== Human left ventricular myocardium in heart failure with and without right ventricular dysfunction, compared with non-failing hearts ==

Left ventricular muscle was taken from explanted hearts of men with advanced heart failure with reduced ejection fraction at transplantation, split by whether the right ventricle was severely dysfunctional or preserved. Non-failing comparison tissue came from donor hearts that were declined for transplantation. Proteins were extracted with a mild Triton X-100 buffer, so the insoluble matrix and myofilament fractions are under-represented.

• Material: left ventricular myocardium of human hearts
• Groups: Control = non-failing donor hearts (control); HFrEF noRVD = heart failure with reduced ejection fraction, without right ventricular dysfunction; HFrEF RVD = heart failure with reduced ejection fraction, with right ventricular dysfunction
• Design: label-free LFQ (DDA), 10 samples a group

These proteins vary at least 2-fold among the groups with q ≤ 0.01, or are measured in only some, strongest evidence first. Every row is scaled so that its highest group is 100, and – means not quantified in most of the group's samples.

• MYH11 Myosin-11  Control = 2, HFrEF noRVD = 58, HFrEF RVD = 100
• ANKRD1 Ankyrin repeat domain-containing protein 1  Control = 10, HFrEF noRVD = 100, HFrEF RVD = 68
• LAMB1 Laminin subunit beta-1  Control = 100, HFrEF noRVD = 26, HFrEF RVD = 27
• LAMA2 Laminin subunit alpha-2  Control = 100, HFrEF noRVD = 28, HFrEF RVD = 32
• MYH9 Myosin-9  Control = 15, HFrEF noRVD = 70, HFrEF RVD = 100
• TUBB6 Tubulin beta-6 chain  Control = 17, HFrEF noRVD = 82, HFrEF RVD = 100
• VIM Vimentin  Control = 12, HFrEF noRVD = 53, HFrEF RVD = 100
• CRYAB Alpha-crystallin B chain  Control = 13, HFrEF noRVD = 100, HFrEF RVD = 85
• PLG Plasminogen  Control = 20, HFrEF noRVD = 87, HFrEF RVD = 100
• TUFM Elongation factor Tu, mitochondrial  Control = 34, HFrEF noRVD = 78, HFrEF RVD = 100
• MYL6 Myosin light polypeptide 6  Control = 29, HFrEF noRVD = 73, HFrEF RVD = 100
• PGLYRP2 N-acetylmuramoyl-L-alanine amidase  Control = 19, HFrEF noRVD = 100, HFrEF RVD = 93
• LBP Lipopolysaccharide-binding protein  Control = 100, HFrEF noRVD = 28, HFrEF RVD = 32
• MFAP4 Microfibril-associated glycoprotein 4  Control = 24, HFrEF noRVD = 81, HFrEF RVD = 100
• TUBB8 Tubulin beta-8 chain  Control = 27, HFrEF noRVD = 87, HFrEF RVD = 100
• TUBB Tubulin beta chain  Control = 27, HFrEF noRVD = 82, HFrEF RVD = 100
• NID1 Nidogen-1  Control = 100, HFrEF noRVD = 35, HFrEF RVD = 49
• TUBA1A Tubulin alpha-1A chain  Control = 35, HFrEF noRVD = 86, HFrEF RVD = 100
• LAMC1 Laminin subunit gamma-1  Control = 100, HFrEF noRVD = 40, HFrEF RVD = 40
• PDLIM3 PDZ and LIM domain protein 3  Control = 26, HFrEF noRVD = 99, HFrEF RVD = 100
• MMRN2 Multimerin-2  Control = 100, HFrEF noRVD = 35, HFrEF RVD = 33
• CLEC3B Tetranectin  Control = 33, HFrEF noRVD = 100, HFrEF RVD = 73
• LDHD Probable D-lactate dehydrogenase, mitochondrial  Control = 40, HFrEF noRVD = 100, HFrEF RVD = 88
• EMD Emerin  Control = 35, HFrEF noRVD = 100, HFrEF RVD = 80
• GPNMB Transmembrane glycoprotein NMB  Control = 100, HFrEF noRVD = 46, HFrEF RVD = 33
• ALB Albumin  Control = 43, HFrEF noRVD = 100, HFrEF RVD = 99
• NID2 Nidogen-2  Control = 100, HFrEF noRVD = 52, HFrEF RVD = 41
• CES2 Cocaine esterase  Control = 100, HFrEF noRVD = 49, HFrEF RVD = 45
• TUBB4B Tubulin beta-4B chain  Control = 43, HFrEF noRVD = 89, HFrEF RVD = 100
• AHSG Alpha-2-HS-glycoprotein  Control = 43, HFrEF noRVD = 76, HFrEF RVD = 100
• HNRNPM Heterogeneous nuclear ribonucleoprotein M  Control = 43, HFrEF noRVD = 97, HFrEF RVD = 100
• TTR Transthyretin  Control = 39, HFrEF noRVD = 78, HFrEF RVD = 100
• TF Serotransferrin  Control = 49, HFrEF noRVD = 79, HFrEF RVD = 100
• AASS Alpha-aminoadipic semialdehyde synthase, mitochondrial  Control = 100, HFrEF noRVD = 67, HFrEF RVD = 46
• HADHA Trifunctional enzyme subunit alpha, mitochondrial  Control = 100, HFrEF noRVD = 51, HFrEF RVD = 45
• ENO3 Beta-enolase  Control = 100, HFrEF noRVD = 55, HFrEF RVD = 50

Failing ventricles show more tubulins, vimentin, non-muscle and smooth-muscle myosins, and the stress-responsive ANKRD1 and CRYAB, consistent with cytoskeletal and fibrotic remodeling, while basement-membrane laminins and nidogens are highest in the donor hearts. Plasma proteins such as plasminogen, albumin and fetuin-A also vary and may partly reflect blood retained in the tissue. Declined donor hearts come from brain-dead donors with their own acute stresses, so differences from controls are not due to heart failure alone.